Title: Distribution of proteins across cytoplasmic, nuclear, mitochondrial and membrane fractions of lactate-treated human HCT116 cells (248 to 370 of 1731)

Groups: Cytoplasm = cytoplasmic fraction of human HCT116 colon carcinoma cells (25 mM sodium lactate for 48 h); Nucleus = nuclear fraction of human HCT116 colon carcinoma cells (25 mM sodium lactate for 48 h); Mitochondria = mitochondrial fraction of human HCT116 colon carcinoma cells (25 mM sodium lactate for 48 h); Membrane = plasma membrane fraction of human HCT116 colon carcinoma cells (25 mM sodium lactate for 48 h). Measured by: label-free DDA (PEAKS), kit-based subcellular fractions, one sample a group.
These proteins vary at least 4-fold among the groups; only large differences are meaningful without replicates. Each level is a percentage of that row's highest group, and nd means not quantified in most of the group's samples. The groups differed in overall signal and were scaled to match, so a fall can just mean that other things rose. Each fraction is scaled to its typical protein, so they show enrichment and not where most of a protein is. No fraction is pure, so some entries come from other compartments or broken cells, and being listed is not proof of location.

- TBL3 (Transducin beta-like protein 3)  Cytoplasm = <1, Nucleus = 100, Mitochondria = <1, Membrane = <1
- ANXA6 (Annexin A6)  Cytoplasm = 2, Nucleus = nd, Mitochondria = <1, Membrane = 100
- RAB7A (Ras-related protein Rab-7a)  Cytoplasm = 5, Nucleus = 2, Mitochondria = 100, Membrane = 84
- PRDX3 (Thioredoxin-dependent peroxide reductase, mitochondrial)  Cytoplasm = 67, Nucleus = 17, Mitochondria = 100, Membrane = 42
- OCIAD2 (OCIA domain-containing protein 2)  Cytoplasm = nd, Nucleus = 2, Mitochondria = 100, Membrane = <1
- TRA2B (Transformer-2 protein homolog beta)  Cytoplasm = 11, Nucleus = 100, Mitochondria = 4, Membrane = 2
- CD9 (CD9 antigen)  Cytoplasm = 8, Nucleus = <1, Mitochondria = 39, Membrane = 100
- CCT5 (T-complex protein 1 subunit epsilon)  Cytoplasm = 100, Nucleus = 9, Mitochondria = 39, Membrane = 99
- SMARCA5 (SWI/SNF-related matrix-associated actin-dependent regulator of chromatin subfamily A member 5)  Cytoplasm = <1, Nucleus = 100, Mitochondria = 2, Membrane = <1
- CCT3 (T-complex protein 1 subunit gamma)  Cytoplasm = 100, Nucleus = 14, Mitochondria = 48, Membrane = 73
- SLC38A2 (Sodium-coupled neutral amino acid symporter 2)  Cytoplasm = 2, Nucleus = 2, Mitochondria = 30, Membrane = 100
- RBMX (RNA-binding motif protein, X chromosome)  Cytoplasm = 5, Nucleus = 100, Mitochondria = 6, Membrane = 6
- ATAD3B (ATPase family AAA domain-containing protein 3B)  Cytoplasm = nd, Nucleus = 5, Mitochondria = 100, Membrane = 2
- YWHAE (14-3-3 protein epsilon)  Cytoplasm = 76, Nucleus = 4, Mitochondria = 25, Membrane = 100
- ITGA3 (Integrin alpha-3)  Cytoplasm = 2, Nucleus = <1, Mitochondria = 17, Membrane = 100
- WDR36 (WD repeat-containing protein 36)  Cytoplasm = <1, Nucleus = 100, Mitochondria = <1, Membrane = <1
- GNB2 (Guanine nucleotide-binding protein G(I)/G(S)/G(T) subunit beta-2)  Cytoplasm = 1, Nucleus = 7, Mitochondria = 35, Membrane = 100
- SHMT2 (Serine hydroxymethyltransferase, mitochondrial)  Cytoplasm = 45, Nucleus = 100, Mitochondria = 27, Membrane = 10
- PDIA4 (Protein disulfide-isomerase A4)  Cytoplasm = 59, Nucleus = 9, Mitochondria = 9, Membrane = 100
- GPI (Glucose-6-phosphate isomerase)  Cytoplasm = 92, Nucleus = <1, Mitochondria = 100, Membrane = 41
- ACAD9 (Complex I assembly factor ACAD9, mitochondrial)  Cytoplasm = <1, Nucleus = 3, Mitochondria = 100, Membrane = 2
- BRIX1 (Ribosome biogenesis protein BRX1 homolog)  Cytoplasm = 3, Nucleus = 100, Mitochondria = 3, Membrane = <1
- HNRNPAB (Heterogeneous nuclear ribonucleoprotein A/B)  Cytoplasm = 5, Nucleus = 100, Mitochondria = 2, Membrane = 5
- CCT8 (T-complex protein 1 subunit theta)  Cytoplasm = 100, Nucleus = 6, Mitochondria = 36, Membrane = 84
- PRPF6 (Pre-mRNA-processing factor 6)  Cytoplasm = 3, Nucleus = 100, Mitochondria = <1, Membrane = <1
- ASPH (Aspartyl/asparaginyl beta-hydroxylase)  Cytoplasm = <1, Nucleus = 70, Mitochondria = 100, Membrane = 46
- DLAT (Dihydrolipoyllysine-residue acetyltransferase component of pyruvate dehydrogenase complex, mitochondrial)  Cytoplasm = 11, Nucleus = 2, Mitochondria = 100, Membrane = 12
- NOMO2 (BOS complex subunit NOMO2)  Cytoplasm = nd, Nucleus = 14, Mitochondria = 100, Membrane = 1
- TOMM20 (Mitochondrial import receptor subunit TOM20 homolog)  Cytoplasm = nd, Nucleus = 11, Mitochondria = 100, Membrane = 9
- SF3A3 (Splicing factor 3A subunit 3)  Cytoplasm = 12, Nucleus = 100, Mitochondria = 15, Membrane = 6
- NDUFA12 (NADH dehydrogenase [ubiquinone] 1 alpha subcomplex subunit 12)  Cytoplasm = nd, Nucleus = 7, Mitochondria = 100, Membrane = <1
- MYO1C (Unconventional myosin-Ic)  Cytoplasm = 5, Nucleus = 43, Mitochondria = 48, Membrane = 100
- COX7C (Cytochrome c oxidase subunit 7C, mitochondrial)  Cytoplasm = nd, Nucleus = nd, Mitochondria = 100, Membrane = 2
- WDR3 (WD repeat-containing protein 3)  Cytoplasm = 1, Nucleus = 100, Mitochondria = nd, Membrane = <1
- WDR43 (WD repeat-containing protein 43)  Cytoplasm = <1, Nucleus = 100, Mitochondria = <1, Membrane = <1
- NDUFAB1 (Acyl carrier protein, mitochondrial)  Cytoplasm = <1, Nucleus = 8, Mitochondria = 100, Membrane = 9
- SNU13 (NHP2-like protein 1)  Cytoplasm = 11, Nucleus = 100, Mitochondria = 2, Membrane = 2
- NDUFS8 (NADH dehydrogenase [ubiquinone] iron-sulfur protein 8, mitochondrial)  Cytoplasm = nd, Nucleus = 9, Mitochondria = 100, Membrane = 1
- TFRC (Transferrin receptor protein 1)  Cytoplasm = 15, Nucleus = 6, Mitochondria = 100, Membrane = 77
- NUP93 (Nuclear pore complex protein Nup93)  Cytoplasm = 5, Nucleus = 100, Mitochondria = 9, Membrane = 2
- NOC3L (Nucleolar complex protein 3 homolog)  Cytoplasm = <1, Nucleus = 100, Mitochondria = <1, Membrane = <1
- ITGB4 (Integrin beta-4)  Cytoplasm = 5, Nucleus = 2, Mitochondria = 31, Membrane = 100
- HSD17B4 (Peroxisomal multifunctional enzyme type 2)  Cytoplasm = 1, Nucleus = 100, Mitochondria = 20, Membrane = 41
- NOC2L (Nucleolar complex protein 2 homolog)  Cytoplasm = <1, Nucleus = 100, Mitochondria = <1, Membrane = <1
- GNL3 (Guanine nucleotide-binding protein-like 3)  Cytoplasm = 5, Nucleus = 100, Mitochondria = 3, Membrane = 2
- FLNA (Filamin-A)  Cytoplasm = 100, Nucleus = 13, Mitochondria = 30, Membrane = 78
- CDCP1 (CUB domain-containing protein 1)  Cytoplasm = <1, Nucleus = 18, Mitochondria = 29, Membrane = 100
- FAM162A (Protein FAM162A)  Cytoplasm = nd, Nucleus = 7, Mitochondria = 100, Membrane = 3
- RRS1 (Ribosome biogenesis regulatory protein homolog)  Cytoplasm = 2, Nucleus = 100, Mitochondria = <1, Membrane = 1
- SLC25A12 (Electrogenic aspartate/glutamate antiporter SLC25A12, mitochondrial)  Cytoplasm = nd, Nucleus = nd, Mitochondria = 100, Membrane = 1
- SMU1 (WD40 repeat-containing protein SMU1)  Cytoplasm = 2, Nucleus = 100, Mitochondria = 1, Membrane = <1
- TCP1 (T-complex protein 1 subunit alpha)  Cytoplasm = 100, Nucleus = 9, Mitochondria = 47, Membrane = 95
- SRRM2 (Serine/arginine repetitive matrix protein 2)  Cytoplasm = 38, Nucleus = 100, Mitochondria = 4, Membrane = <1
- HCCS (Holocytochrome c-type synthase)  Cytoplasm = nd, Nucleus = <1, Mitochondria = 100, Membrane = 2
- CD44 (CD44 antigen)  Cytoplasm = 18, Nucleus = 10, Mitochondria = 39, Membrane = 100
- SLC16A3 (Monocarboxylate transporter 4)  Cytoplasm = <1, Nucleus = <1, Mitochondria = 8, Membrane = 100
- SNRPA (U1 small nuclear ribonucleoprotein A)  Cytoplasm = 7, Nucleus = 100, Mitochondria = 14, Membrane = 2
- CCT7 (T-complex protein 1 subunit eta)  Cytoplasm = 100, Nucleus = 12, Mitochondria = 55, Membrane = 72
- RALY (RNA-binding protein Raly)  Cytoplasm = <1, Nucleus = 100, Mitochondria = <1, Membrane = <1
- VAPA (Vesicle-associated membrane protein-associated protein A)  Cytoplasm = 2, Nucleus = 63, Mitochondria = 100, Membrane = 41
- RBM25 (RNA-binding protein 25)  Cytoplasm = 6, Nucleus = 100, Mitochondria = 10, Membrane = <1
- BMS1 (Ribosome biogenesis protein BMS1 homolog)  Cytoplasm = <1, Nucleus = 100, Mitochondria = <1, Membrane = <1
- NDUFS6 (NADH dehydrogenase [ubiquinone] iron-sulfur protein 6, mitochondrial)  Cytoplasm = nd, Nucleus = 7, Mitochondria = 100, Membrane = 3
- RBM14 (RNA-binding protein 14)  Cytoplasm = 9, Nucleus = 100, Mitochondria = 17, Membrane = 7
- NDUFB6 (NADH dehydrogenase [ubiquinone] 1 beta subcomplex subunit 6)  Cytoplasm = nd, Nucleus = 11, Mitochondria = 100, Membrane = 2
- SON (Protein SON)  Cytoplasm = <1, Nucleus = 100, Mitochondria = nd, Membrane = <1
- STIP1 (Stress-induced-phosphoprotein 1)  Cytoplasm = 100, Nucleus = 2, Mitochondria = 2, Membrane = 41
- SSBP1 (Single-stranded DNA-binding protein, mitochondrial)  Cytoplasm = 6, Nucleus = 65, Mitochondria = 100, Membrane = 11
- PWP2 (Periodic tryptophan protein 2 homolog)  Cytoplasm = <1, Nucleus = 100, Mitochondria = <1, Membrane = <1
- YME1L1 (ATP-dependent zinc metalloprotease YME1L1)  Cytoplasm = nd, Nucleus = 2, Mitochondria = 100, Membrane = 1
- PNN (Pinin)  Cytoplasm = 3, Nucleus = 100, Mitochondria = nd, Membrane = <1
- BCLAF1 (Bcl-2-associated transcription factor 1)  Cytoplasm = 16, Nucleus = 100, Mitochondria = 14, Membrane = 1
- NDUFA6 (NADH dehydrogenase [ubiquinone] 1 alpha subcomplex subunit 6)  Cytoplasm = nd, Nucleus = 6, Mitochondria = 100, Membrane = <1
- LGALS3BP (Galectin-3-binding protein)  Cytoplasm = 17, Nucleus = 2, Mitochondria = 26, Membrane = 100
- CAV1 (Caveolin-1)  Cytoplasm = 2, Nucleus = 11, Mitochondria = 41, Membrane = 100
- DHX30 (ATP-dependent RNA helicase DHX30)  Cytoplasm = 4, Nucleus = 14, Mitochondria = 100, Membrane = 7
- DDX3X (ATP-dependent RNA helicase DDX3X)  Cytoplasm = 15, Nucleus = 100, Mitochondria = 8, Membrane = 27
- HSPA4 (Heat shock 70 kDa protein 4)  Cytoplasm = 100, Nucleus = 2, Mitochondria = 2, Membrane = 26
- CCDC51 (Mitochondrial potassium channel)  Cytoplasm = nd, Nucleus = nd, Mitochondria = 100, Membrane = <1
- CLIC1 (Chloride intracellular channel protein 1)  Cytoplasm = 100, Nucleus = 1, Mitochondria = 20, Membrane = 38
- CCT6A (T-complex protein 1 subunit zeta)  Cytoplasm = 93, Nucleus = 11, Mitochondria = 45, Membrane = 100
- NDUFS4 (NADH dehydrogenase [ubiquinone] iron-sulfur protein 4, mitochondrial)  Cytoplasm = nd, Nucleus = 9, Mitochondria = 100, Membrane = 2
- PRPF40A (Pre-mRNA-processing factor 40 homolog A)  Cytoplasm = 3, Nucleus = 100, Mitochondria = 10, Membrane = <1
- RPL5 (Large ribosomal subunit protein uL18)  Cytoplasm = 49, Nucleus = 100, Mitochondria = 9, Membrane = 51
- EIF6 (Eukaryotic translation initiation factor 6)  Cytoplasm = 29, Nucleus = 100, Mitochondria = 3, Membrane = 10
- SNRNP40 (U5 small nuclear ribonucleoprotein 40 kDa protein)  Cytoplasm = 5, Nucleus = 100, Mitochondria = 1, Membrane = <1
- FAM3C (Protein FAM3C)  Cytoplasm = <1, Nucleus = 2, Mitochondria = 100, Membrane = 54
- NDUFS5 (NADH dehydrogenase [ubiquinone] iron-sulfur protein 5)  Cytoplasm = nd, Nucleus = 6, Mitochondria = 100, Membrane = 2
- NUMA1 (Nuclear mitotic apparatus protein 1)  Cytoplasm = 23, Nucleus = 100, Mitochondria = <1, Membrane = 7
- APEX1 (DNA repair nuclease/redox regulator APEX1)  Cytoplasm = 19, Nucleus = 100, Mitochondria = <1, Membrane = 6
- MTCH1 (Mitochondrial carrier homolog 1)  Cytoplasm = nd, Nucleus = 4, Mitochondria = 100, Membrane = 2
- ALCAM (CD166 antigen)  Cytoplasm = 2, Nucleus = nd, Mitochondria = 19, Membrane = 100
- DDX47 (Probable ATP-dependent RNA helicase DDX47)  Cytoplasm = 3, Nucleus = 100, Mitochondria = 2, Membrane = 2
- CHD4 (Chromodomain-helicase-DNA-binding protein 4)  Cytoplasm = 15, Nucleus = 100, Mitochondria = 3, Membrane = 2
- CDC5L (Cell division cycle 5-like protein)  Cytoplasm = 4, Nucleus = 100, Mitochondria = nd, Membrane = <1
- SNRPA1 (U2 small nuclear ribonucleoprotein A')  Cytoplasm = 13, Nucleus = 100, Mitochondria = 8, Membrane = 2
- GSTP1 (Glutathione S-transferase P)  Cytoplasm = 100, Nucleus = 4, Mitochondria = 22, Membrane = 42
- OXA1L (Mitochondrial inner membrane protein OXA1L)  Cytoplasm = nd, Nucleus = 3, Mitochondria = 100, Membrane = <1
- RRP12 (RRP12-like protein)  Cytoplasm = 6, Nucleus = 100, Mitochondria = 5, Membrane = <1
- SRSF2 (Serine/arginine-rich splicing factor 2)  Cytoplasm = 22, Nucleus = 100, Mitochondria = 2, Membrane = 7
- DDX23 (Probable ATP-dependent RNA helicase DDX23)  Cytoplasm = 4, Nucleus = 100, Mitochondria = <1, Membrane = <1
- EMD (Emerin)  Cytoplasm = <1, Nucleus = 100, Mitochondria = 28, Membrane = 7
- PA2G4 (Proliferation-associated protein 2G4)  Cytoplasm = 68, Nucleus = 100, Mitochondria = 15, Membrane = 39
- ACAT1 (Acetyl-CoA acetyltransferase, mitochondrial)  Cytoplasm = 39, Nucleus = 100, Mitochondria = 22, Membrane = 13
- PDIA6 (Protein disulfide-isomerase A6)  Cytoplasm = 41, Nucleus = 6, Mitochondria = 28, Membrane = 100
- NDUFS7 (NADH dehydrogenase [ubiquinone] iron-sulfur protein 7, mitochondrial)  Cytoplasm = nd, Nucleus = 5, Mitochondria = 100, Membrane = 1
- SET (Protein SET)  Cytoplasm = 100, Nucleus = 4, Mitochondria = <1, Membrane = 27
- EBNA1BP2 (Probable rRNA-processing protein EBP2)  Cytoplasm = 6, Nucleus = 100, Mitochondria = 3, Membrane = 3
- NUP205 (Nuclear pore complex protein Nup205)  Cytoplasm = 2, Nucleus = 100, Mitochondria = 2, Membrane = <1
- SLC25A4 (ADP/ATP translocase 1)  Cytoplasm = nd, Nucleus = 7, Mitochondria = 100, Membrane = 5
- DBT (Lipoamide acyltransferase component of branched-chain alpha-keto acid dehydrogenase complex, mitochondrial)  Cytoplasm = nd, Nucleus = 6, Mitochondria = 100, Membrane = <1
- RBM39 (RNA-binding protein 39)  Cytoplasm = 7, Nucleus = 100, Mitochondria = 4, Membrane = 2
- ACTN1 (Alpha-actinin-1)  Cytoplasm = 55, Nucleus = 1, Mitochondria = 7, Membrane = 100
- PRKCSH (Glucosidase 2 subunit beta)  Cytoplasm = 61, Nucleus = <1, Mitochondria = 2, Membrane = 100
- MCU (Calcium uniporter protein, mitochondrial)  Cytoplasm = nd, Nucleus = 3, Mitochondria = 100, Membrane = 1
- NDUFB4 (NADH dehydrogenase [ubiquinone] 1 beta subcomplex subunit 4)  Cytoplasm = nd, Nucleus = 7, Mitochondria = 100, Membrane = 6
- CD109 (CD109 antigen)  Cytoplasm = <1, Nucleus = <1, Mitochondria = 14, Membrane = 100
- U2SURP (U2 snRNP-associated SURP motif-containing protein)  Cytoplasm = 6, Nucleus = 100, Mitochondria = 3, Membrane = <1
- NDUFB8 (NADH dehydrogenase [ubiquinone] 1 beta subcomplex subunit 8, mitochondrial)  Cytoplasm = nd, Nucleus = 6, Mitochondria = 100, Membrane = 2
- CCT4 (T-complex protein 1 subunit delta)  Cytoplasm = 100, Nucleus = 19, Mitochondria = 45, Membrane = 95
- MRPL37 (Large ribosomal subunit protein mL37)  Cytoplasm = 1, Nucleus = <1, Mitochondria = 100, Membrane = 3
- NDUFB11 (NADH dehydrogenase [ubiquinone] 1 beta subcomplex subunit 11, mitochondrial)  Cytoplasm = nd, Nucleus = 7, Mitochondria = 100, Membrane = 6
- NDUFB5 (NADH dehydrogenase [ubiquinone] 1 beta subcomplex subunit 5, mitochondrial)  Cytoplasm = nd, Nucleus = 6, Mitochondria = 100, Membrane = 2